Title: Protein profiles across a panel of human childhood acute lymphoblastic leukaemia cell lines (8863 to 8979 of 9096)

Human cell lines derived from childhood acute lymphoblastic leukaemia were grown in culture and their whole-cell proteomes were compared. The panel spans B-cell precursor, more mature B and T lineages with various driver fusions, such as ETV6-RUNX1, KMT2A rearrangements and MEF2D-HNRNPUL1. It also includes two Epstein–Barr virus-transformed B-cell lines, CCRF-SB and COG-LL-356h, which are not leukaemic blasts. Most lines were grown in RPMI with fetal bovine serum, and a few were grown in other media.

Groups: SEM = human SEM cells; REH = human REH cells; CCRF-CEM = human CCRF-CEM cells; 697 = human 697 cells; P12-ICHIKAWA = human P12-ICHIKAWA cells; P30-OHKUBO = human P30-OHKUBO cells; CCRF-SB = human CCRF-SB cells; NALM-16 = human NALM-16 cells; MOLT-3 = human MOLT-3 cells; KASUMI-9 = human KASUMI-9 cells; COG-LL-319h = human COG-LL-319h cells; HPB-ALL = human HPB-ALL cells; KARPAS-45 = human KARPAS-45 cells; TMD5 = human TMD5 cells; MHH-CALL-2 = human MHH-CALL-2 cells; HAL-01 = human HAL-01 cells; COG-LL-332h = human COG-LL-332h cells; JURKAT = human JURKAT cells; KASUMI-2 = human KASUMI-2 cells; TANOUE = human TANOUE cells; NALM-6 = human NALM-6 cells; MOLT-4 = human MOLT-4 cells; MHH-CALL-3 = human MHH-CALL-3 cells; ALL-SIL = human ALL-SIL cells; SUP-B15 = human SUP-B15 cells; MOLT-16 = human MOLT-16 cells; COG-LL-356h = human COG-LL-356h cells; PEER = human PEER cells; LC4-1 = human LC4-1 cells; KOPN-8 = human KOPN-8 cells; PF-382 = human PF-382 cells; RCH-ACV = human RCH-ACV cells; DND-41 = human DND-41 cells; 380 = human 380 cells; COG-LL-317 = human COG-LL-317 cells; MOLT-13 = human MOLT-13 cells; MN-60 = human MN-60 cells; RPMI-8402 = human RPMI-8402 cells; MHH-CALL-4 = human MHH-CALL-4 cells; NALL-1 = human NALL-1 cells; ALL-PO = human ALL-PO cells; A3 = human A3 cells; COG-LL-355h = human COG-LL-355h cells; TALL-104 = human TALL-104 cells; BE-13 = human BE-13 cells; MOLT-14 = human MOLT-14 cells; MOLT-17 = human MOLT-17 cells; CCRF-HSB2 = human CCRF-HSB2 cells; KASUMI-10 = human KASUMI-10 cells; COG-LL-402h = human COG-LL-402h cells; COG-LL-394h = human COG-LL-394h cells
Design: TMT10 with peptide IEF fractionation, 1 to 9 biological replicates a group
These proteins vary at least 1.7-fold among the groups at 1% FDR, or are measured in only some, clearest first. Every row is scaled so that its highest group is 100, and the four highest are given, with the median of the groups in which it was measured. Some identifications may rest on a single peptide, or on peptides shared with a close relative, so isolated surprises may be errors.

EWSR1 EWS RNA binding protein 1 [ENSP00000353204.3] [MOLT-14 (100), MHH-CALL-2 (96), HPB-ALL (88), DND-41 (86), median of 51 (51)]
TSPYL1 Testis-specific Y-encoded-like protein 1 [Q9H0U9] [JURKAT (100), TANOUE (92), MOLT-4 (90), SEM (88), median of 51 (65)]
ALMS1 ALMS1 centrosome and basal body associated protein [ENSP00000478155.1] [697 (100), KARPAS-45 (99), PF-382 (98), REH (98), median of 51 (77)]
PABIR1 PPP2R1A-PPP2R2A-interacting phosphatase regulator 1 [Q96E09] [HPB-ALL (100), MHH-CALL-3 (100), TALL-104 (99), A3 (94), median of 51 (75)]
DDHD1 DDHD domain containing 1 [ENSP00000327104.6] [MN-60 (100), DND-41 (91), SUP-B15 (85), KARPAS-45 (84), median of 25 (52)]
G3BP2 Ras GTPase-activating protein-binding protein 2 [Q9UN86] [TANOUE (100), MOLT-4 (95), MOLT-17 (91), HPB-ALL (89), median of 51 (71)]
TENT2 Poly(A) RNA polymerase GLD2 [Q6PIY7] [NALL-1 (100), BE-13 (96), CCRF-HSB2 (94), MOLT-13 (94), median of 47 (72)]
CDC20 Cell division cycle protein 20 homolog [Q12834] [A3 (100), MOLT-17 (94), JURKAT (91), SEM (84), median of 51 (65)]
RPP14 Ribonuclease P protein subunit p14 [O95059] [PEER (100), 697 (98), COG-LL-394h (98), NALM-6 (97), median of 51 (69)]
ZNF324 Zinc finger protein 324A [O75467] [TMD5 (100), MHH-CALL-3 (91), MHH-CALL-2 (90), COG-LL-319h (88), median of 50 (73)]
TRAPPC2L Trafficking protein particle complex subunit 2-like protein [Q9UL33] [TALL-104 (100), JURKAT (94), MOLT-13 (92), CCRF-HSB2 (85), median of 51 (74)]
ANKRA2 Ankyrin repeat family A protein 2 [Q9H9E1] [LC4-1 (100), MOLT-16 (95), 380 (94), SUP-B15 (94), median of 51 (72)]
TTC9C Tetratricopeptide repeat protein 9C [Q8N5M4] [COG-LL-402h (100), COG-LL-319h (90), NALL-1 (89), KOPN-8 (87), median of 51 (69)]
H2BC1 Histone H2B type 1-A [Q96A08] [KARPAS-45 (100), COG-LL-319h (95), HPB-ALL (88), TMD5 (87), median of 41 (69)]
EEF1AKMT4 EEF1A lysine methyltransferase 4 [P0DPD7] [DND-41 (100), HPB-ALL (89), HAL-01 (76), COG-LL-356h (72), median of 36 (52)]
DEDD Death effector domain-containing protein [O75618] [MN-60 (100), A3 (99), CCRF-CEM (98), RPMI-8402 (96), median of 51 (62)]
LNX2 Ligand of Numb protein X 2 [Q8N448] [P30-OHKUBO (100), P12-ICHIKAWA (93), LC4-1 (93), MOLT-17 (91), median of 51 (72)]
HNRNPR Heterogeneous nuclear ribonucleoprotein R [O43390] [ALL-SIL (100), MOLT-13 (100), PEER (98), KARPAS-45 (94), median of 51 (71)]
LYRM4 LYR motif-containing protein 4 [Q9HD34] [ALL-PO (100), KASUMI-10 (95), SUP-B15 (94), MN-60 (91), median of 51 (66)]
GSPT1 Eukaryotic peptide chain release factor GTP-binding subunit ERF3A [P15170] [HPB-ALL (100), MN-60 (95), KARPAS-45 (94), TANOUE (91), median of 51 (77)]
MRPL4 mitochondrial ribosomal protein L4 [ENSP00000468569.1] [MN-60 (100), MOLT-13 (88), MHH-CALL-4 (82), HAL-01 (77), median of 51 (64)]
MYNN Myoneurin [Q9NPC7] [380 (100), KASUMI-2 (95), P30-OHKUBO (93), MHH-CALL-3 (91), median of 51 (72)]
ATXN7 Ataxin-7 [O15265] [RPMI-8402 (100), MHH-CALL-3 (89), COG-LL-319h (88), P30-OHKUBO (86), median of 51 (72)]
FBXO28 F-box only protein 28 [Q9NVF7] [JURKAT (100), COG-LL-402h (83), CCRF-CEM (82), COG-LL-319h (81), median of 51 (65)]
KDM4C Lysine-specific demethylase 4C [Q9H3R0] [BE-13 (100), PEER (93), COG-LL-319h (91), HPB-ALL (87), median of 51 (63)]
ZNF691 Zinc finger protein 691 [Q5VV52] [RPMI-8402 (100), MOLT-13 (99), MOLT-14 (95), COG-LL-402h (95), median of 51 (82)]
MMP16 Matrix metalloproteinase-16 [P51512] [TANOUE (100), SUP-B15 (86), PF-382 (77), ALL-PO (74), median of 39 (63)]
NUDT22 Uridine diphosphate glucose pyrophosphatase NUDT22 [Q9BRQ3] [KASUMI-2 (100), HPB-ALL (98), CCRF-SB (84), KOPN-8 (83), median of 50 (64)]
SRPRB Signal recognition particle receptor subunit beta [Q9Y5M8] [CCRF-SB (100), PEER (98), KASUMI-10 (98), HPB-ALL (97), median of 51 (78)]
FASTKD2 FAST kinase domain-containing protein 2, mitochondrial [Q9NYY8] [CCRF-SB (100), JURKAT (98), A3 (96), MN-60 (94), median of 51 (67)]
ZNF473 zinc finger protein 473 [ENSP00000388961.2] [ALL-PO (100), MOLT-13 (86), DND-41 (77), HPB-ALL (71), median of 41 (53)]
STK25 Serine/threonine-protein kinase 25 [O00506] [PEER (100), NALM-16 (97), TALL-104 (89), A3 (84), median of 51 (67)]
SDHAF1 Succinate dehydrogenase assembly factor 1, mitochondrial [A6NFY7] [COG-LL-356h (100), P12-ICHIKAWA (98), PEER (94), CCRF-CEM (86), median of 29 (64)]
MTMR4 Phosphatidylinositol-3,5-bisphosphate 3-phosphatase MTMR4 [Q9NYA4] [COG-LL-317 (100), JURKAT (90), NALM-6 (90), CCRF-SB (85), median of 51 (64)]
G3BP1 Ras GTPase-activating protein-binding protein 1 [Q13283] [JURKAT (100), MOLT-4 (96), MOLT-16 (95), MN-60 (92), median of 51 (78)]
YPEL5 Protein yippee-like 5 [P62699] [P12-ICHIKAWA (100), COG-LL-402h (100), KASUMI-2 (95), TMD5 (89), median of 51 (75)]
AC048338.2 Diablo homolog, mitochondrial [ENSP00000398495.3] [ALL-PO (100), TALL-104 (84), MHH-CALL-4 (81), COG-LL-394h (80), median of 51 (68)]
RNF121 E3 ubiquitin ligase RNF121 [Q9H920] [CCRF-SB (100), COG-LL-356h (84), PEER (76), BE-13 (75), median of 46 (53)]
TMEM181 Transmembrane protein 181 [Q9P2C4] [697 (100), NALM-6 (92), ALL-PO (90), KASUMI-10 (88), median of 47 (60)]
TROAP Tastin [Q12815] [A3 (100), RPMI-8402 (94), MOLT-17 (94), HPB-ALL (90), median of 51 (69)]
RABAC1 Rab acceptor 1 [ENSP00000473152.1] [MN-60 (100), COG-LL-355h (96), JURKAT (91), A3 (90), median of 51 (72)]
DMXL1 DmX-like protein 1 [Q9Y485] [CCRF-CEM (100), MN-60 (94), P30-OHKUBO (86), P12-ICHIKAWA (81), median of 49 (58)]
CTDNEP1 CTD nuclear envelope phosphatase 1 [ENSP00000458763.1] [MOLT-13 (100), PEER (95), COG-LL-394h (94), BE-13 (89), median of 51 (75)]
AMMECR1L AMMECR1-like protein [Q6DCA0] [697 (100), JURKAT (96), MOLT-4 (93), MOLT-3 (84), median of 51 (62)]
ZNF420 Zinc finger protein 420 [Q8TAQ5] [RPMI-8402 (100), HPB-ALL (82), ALL-SIL (77), P12-ICHIKAWA (75), median of 46 (56)]
NUFIP2 FMR1-interacting protein NUFIP2 [Q7Z417] [TANOUE (100), MOLT-4 (93), ALL-PO (92), HPB-ALL (90), median of 51 (71)]
DDX5 Probable ATP-dependent RNA helicase DDX5 [P17844] [JURKAT (100), MOLT-13 (96), HPB-ALL (95), KARPAS-45 (93), median of 51 (77)]
STARD9 StAR-related lipid transfer protein 9 [Q9P2P6] [COG-LL-355h (100), CCRF-HSB2 (95), COG-LL-356h (90), MOLT-16 (86), median of 51 (69)]
RPL37A Large ribosomal subunit protein eL43 [P61513] [MN-60 (100), CCRF-SB (99), 697 (98), COG-LL-356h (91), median of 51 (69)]
USF1 upstream transcription factor 1 [ENSP00000356998.1] [CCRF-HSB2 (100), KASUMI-10 (97), KASUMI-9 (96), COG-LL-402h (94), median of 51 (75)]
ARMC7 Armadillo repeat-containing protein 7 [Q9H6L4] [MOLT-14 (100), JURKAT (98), MOLT-13 (93), A3 (93), median of 51 (75)]
SUGT1 Protein SGT1 homolog [Q9Y2Z0] [CCRF-SB (100), COG-LL-356h (87), CCRF-CEM (86), NALM-6 (84), median of 51 (56)]
SDHA Succinate dehydrogenase [ubiquinone] flavoprotein subunit, mitochondrial [P31040] [KARPAS-45 (100), COG-LL-394h (94), A3 (88), ALL-PO (88), median of 51 (70)]
DNAJB12 DnaJ homolog subfamily B member 12 [Q9NXW2] [CCRF-CEM (100), JURKAT (95), HPB-ALL (89), DND-41 (85), median of 51 (64)]
TMEM44 transmembrane protein 44 [ENSP00000409963.1] [PEER (100), HAL-01 (95), KASUMI-9 (89), P12-ICHIKAWA (87), median of 46 (75)]
ARHGEF2 Rho/Rac guanine nucleotide exchange factor 2 [ENSP00000476689.1] [CCRF-SB (100), MN-60 (100), REH (96), MOLT-14 (95), median of 51 (76)]
TXNDC9 Thioredoxin domain-containing protein 9 [O14530] [MOLT-17 (100), KARPAS-45 (95), PF-382 (84), BE-13 (83), median of 51 (66)]
ARHGAP33 Rho GTPase-activating protein 33 [O14559] [MOLT-3 (100), P12-ICHIKAWA (93), TANOUE (90), ALL-SIL (87), median of 16 (74)]
CNOT1 CCR4-NOT transcription complex subunit 1 [A5YKK6] [HPB-ALL (100), KARPAS-45 (95), NALL-1 (93), MOLT-13 (87), median of 51 (70)]
GDPGP1 GDP-D-glucose phosphorylase 1 [Q6ZNW5] [COG-LL-355h (100), TALL-104 (98), ALL-PO (90), NALM-6 (87), median of 51 (69)]
SNAPC5 snRNA-activating protein complex subunit 5 [O75971] [MHH-CALL-3 (100), MOLT-4 (95), TANOUE (92), HPB-ALL (88), median of 51 (72)]
KLHL8 Kelch-like protein 8 [Q9P2G9] [KASUMI-2 (100), MOLT-4 (95), CCRF-CEM (89), SEM (88), median of 51 (72)]
DYNLL2 Dynein light chain 2, cytoplasmic [Q96FJ2] [COG-LL-394h (100), NALL-1 (97), ALL-SIL (86), COG-LL-402h (85), median of 51 (61)]
SLC25A6 ADP/ATP translocase 3 [P12236] [KASUMI-10 (100), 697 (91), ALL-PO (85), TALL-104 (83), median of 51 (68)]
FNTA Protein farnesyltransferase/geranylgeranyltransferase type-1 subunit alpha [P49354] [TANOUE (100), CCRF-SB (92), SEM (89), REH (83), median of 51 (69)]
RBM8A RNA-binding protein 8A [Q9Y5S9] [JURKAT (100), MOLT-4 (94), HPB-ALL (92), PF-382 (86), median of 51 (75)]
FANCM Fanconi anemia group M protein [Q8IYD8] [A3 (100), SEM (100), MOLT-16 (97), TANOUE (97), median of 51 (81)]
APBA3 Amyloid-beta A4 precursor protein-binding family A member 3 [O96018] [TALL-104 (100), HPB-ALL (81), CCRF-SB (81), MOLT-17 (76), median of 51 (58)]
HIPK2 homeodomain interacting protein kinase 2 [ENSP00000343108.7] [NALL-1 (100), CCRF-SB (98), MHH-CALL-4 (87), REH (87), median of 35 (71)]
BRD1 Bromodomain-containing protein 1 [O95696] [PEER (100), RCH-ACV (95), SEM (87), COG-LL-317 (87), median of 51 (64)]
ZDHHC8 Palmitoyltransferase ZDHHC8 [Q9ULC8] [NALM-6 (100), SUP-B15 (96), ALL-PO (93), 697 (91), median of 51 (71)]
STK16 Serine/threonine-protein kinase 16 [O75716] [MHH-CALL-4 (100), TALL-104 (98), MOLT-13 (89), BE-13 (88), median of 51 (68)]
DDX46 DEAD-box helicase 46 [ENSP00000416534.2] [CCRF-HSB2 (100), HPB-ALL (99), REH (85), A3 (85), median of 51 (71)]
MTHFD1L Monofunctional C1-tetrahydrofolate synthase, mitochondrial [Q6UB35] [697 (100), NALM-6 (95), MN-60 (83), TANOUE (74), median of 44 (59)]
DNMT1 DNA (cytosine-5)-methyltransferase 1 [P26358] [COG-LL-332h (100), KOPN-8 (100), REH (100), PEER (99), median of 50 (75)]
MTCH2 Mitochondrial carrier homolog 2 [Q9Y6C9] [MN-60 (100), COG-LL-355h (99), KASUMI-2 (99), COG-LL-402h (99), median of 51 (79)]
NHP2 H/ACA ribonucleoprotein complex subunit 2 [Q9NX24] [ALL-PO (100), MN-60 (100), NALL-1 (92), TMD5 (88), median of 51 (71)]
TIGD5 Tigger transposable element-derived protein 5 [Q53EQ6] [COG-LL-394h (100), SUP-B15 (98), 697 (97), RPMI-8402 (90), median of 51 (69)]
AKR7A2 Aflatoxin B1 aldehyde reductase member 2 [O43488] [COG-LL-394h (100), KASUMI-10 (85), PEER (75), TALL-104 (74), median of 51 (64)]
JPT2 Jupiter microtubule associated homolog 2 [ENSP00000372157.4] [KARPAS-45 (100), MOLT-4 (94), SEM (94), 697 (93), median of 51 (75)]
TMEM19 Transmembrane protein 19 [Q96HH6] [COG-LL-402h (100), KOPN-8 (97), COG-LL-356h (94), KASUMI-10 (92), median of 39 (62)]
AC138811.2 novel protein [ENSP00000454746.2] [RPMI-8402 (100), NALM-16 (99), ALL-SIL (99), CCRF-HSB2 (96), median of 51 (77)]
ZFP64 Zinc finger protein 64 [Q9NTW7] [ALL-PO (100), MHH-CALL-2 (100), COG-LL-402h (99), NALM-16 (92), median of 51 (70)]
IKBKG inhibitor of nuclear factor kappa B kinase regulatory subunit gamma [ENSP00000398579.1] [DND-41 (100), ALL-PO (100), A3 (98), KASUMI-10 (91), median of 50 (71)]
AC087632.2 novel protein [ENSP00000489069.1] [P12-ICHIKAWA (100), TALL-104 (91), RCH-ACV (84), PF-382 (84), median of 28 (55)]
PRDM4 PR domain zinc finger protein 4 [Q9UKN5] [MOLT-14 (100), BE-13 (98), A3 (91), JURKAT (85), median of 51 (63)]
AXIN1 Axin-1 [O15169] [NALL-1 (100), KASUMI-2 (87), 697 (85), P30-OHKUBO (82), median of 51 (71)]
ZNF18 Zinc finger protein 18 [P17022] [MOLT-3 (100), KARPAS-45 (100), RPMI-8402 (94), COG-LL-317 (89), median of 51 (62)]
PCNX3 Pecanex-like protein 3 [Q9H6A9] [CCRF-SB (100), COG-LL-394h (90), NALM-16 (87), MOLT-16 (86), median of 51 (71)]
GOLGA2 golgin A2 [ENSP00000409271.1] [KOPN-8 (100), COG-LL-402h (94), MOLT-17 (92), COG-LL-356h (79), median of 51 (58)]
PIGC Phosphatidylinositol N-acetylglucosaminyltransferase subunit C [Q92535] [COG-LL-332h (100), MOLT-13 (91), COG-LL-402h (89), TALL-104 (89), median of 48 (68)]
TRAIP E3 ubiquitin-protein ligase TRAIP [Q9BWF2] [A3 (100), KARPAS-45 (93), PEER (90), JURKAT (90), median of 51 (69)]
LRCH4 leucine rich repeats and calponin homology domain containing 4 [ENSP00000419674.1] [KASUMI-10 (100), TALL-104 (97), MHH-CALL-4 (93), COG-LL-317 (93), median of 51 (70)]
HSF2 Heat shock factor protein 2 [Q03933] [RPMI-8402 (100), DND-41 (97), P12-ICHIKAWA (87), ALL-PO (82), median of 44 (61)]
CENPI Centromere protein I [Q92674] [HPB-ALL (100), DND-41 (96), COG-LL-319h (95), 380 (95), median of 51 (81)]
C16orf72 chromosome 16 open reading frame 72 [ENSP00000484249.1] [KOPN-8 (100), P30-OHKUBO (81), 697 (74), NALM-6 (74), median of 43 (57)]
MRPL18 Large ribosomal subunit protein uL18m [Q9H0U6] [MOLT-13 (100), COG-LL-394h (98), TANOUE (96), MN-60 (94), median of 51 (79)]
GABPB1 GA binding protein transcription factor subunit beta 1 [ENSP00000453463.1] [MOLT-4 (100), 697 (90), NALL-1 (89), MOLT-3 (89), median of 51 (73)]
CLPB Mitochondrial disaggregase [Q9H078] [JURKAT (100), KARPAS-45 (98), A3 (90), MHH-CALL-2 (85), median of 51 (63)]
CHCHD7 Coiled-coil-helix-coiled-coil-helix domain-containing protein 7 [Q9BUK0] [KASUMI-10 (100), SEM (91), COG-LL-355h (90), CCRF-HSB2 (87), median of 51 (68)]
PRMT1 Protein arginine N-methyltransferase 1 [Q99873] [MN-60 (100), COG-LL-332h (93), 697 (92), HPB-ALL (89), median of 51 (76)]
TAF11 Transcription initiation factor TFIID subunit 11 [Q15544] [PEER (100), HPB-ALL (100), MOLT-4 (95), DND-41 (95), median of 51 (83)]
ZNF593 Zinc finger protein 593 [O00488] [JURKAT (100), SEM (99), NALM-6 (84), HPB-ALL (82), median of 51 (62)]
NSD2 nuclear receptor binding SET domain protein 2 [ENSP00000424482.1] [380 (100), MOLT-13 (96), COG-LL-332h (95), RPMI-8402 (94), median of 49 (61)]
SERF2 Small EDRK-rich factor 2 [P84101] [CCRF-CEM (100), MOLT-4 (99), 697 (90), MHH-CALL-3 (90), median of 51 (68)]
CHIC2 cysteine rich hydrophobic domain 2 [ENSP00000421032.1] [COG-LL-317 (100), KASUMI-10 (94), HPB-ALL (86), MHH-CALL-3 (85), median of 51 (66)]
ACD Adrenocortical dysplasia protein homolog [Q96AP0] [A3 (100), KARPAS-45 (95), KASUMI-9 (79), COG-LL-319h (78), median of 51 (65)]
ECD Protein ecdysoneless homolog [O95905] [MOLT-17 (100), TANOUE (100), 697 (100), JURKAT (98), median of 51 (76)]
THOC2 THO complex subunit 2 [Q8NI27] [JURKAT (100), P12-ICHIKAWA (82), PF-382 (77), KARPAS-45 (76), median of 51 (65)]
CERT1 Ceramide transfer protein [Q9Y5P4] [KARPAS-45 (100), TALL-104 (99), SUP-B15 (85), P12-ICHIKAWA (73), median of 22 (62)]
ZNF236 zinc finger protein 236 [ENSP00000322361.9] [COG-LL-394h (100), NALM-16 (87), MHH-CALL-2 (85), CCRF-HSB2 (84), median of 51 (68)]
NDUFS7 NADH dehydrogenase [ubiquinone] iron-sulfur protein 7, mitochondrial [O75251] [DND-41 (100), COG-LL-355h (99), MN-60 (98), MHH-CALL-4 (97), median of 51 (77)]
AC005261.1 zinc finger protein 304 [ENSP00000470319.1] [P12-ICHIKAWA (100), COG-LL-402h (94), 380 (85), COG-LL-317 (81), median of 50 (61)]
C6orf136 Uncharacterized protein C6orf136 [Q5SQH8] [CCRF-CEM (100), MOLT-16 (92), LC4-1 (91), PEER (87), median of 49 (60)]
ZNF160 Zinc finger protein 160 [Q9HCG1] [P12-ICHIKAWA (100), HPB-ALL (98), KARPAS-45 (93), COG-LL-319h (90), median of 51 (67)]
TUBG1 Tubulin gamma-1 chain [P23258] [PF-382 (100), JURKAT (97), MOLT-3 (89), MOLT-4 (89), median of 51 (76)]
ABCF1 ATP binding cassette subfamily F member 1 [ENSP00000394994.1] [ALL-PO (100), REH (99), HPB-ALL (96), TANOUE (96), median of 30 (70)]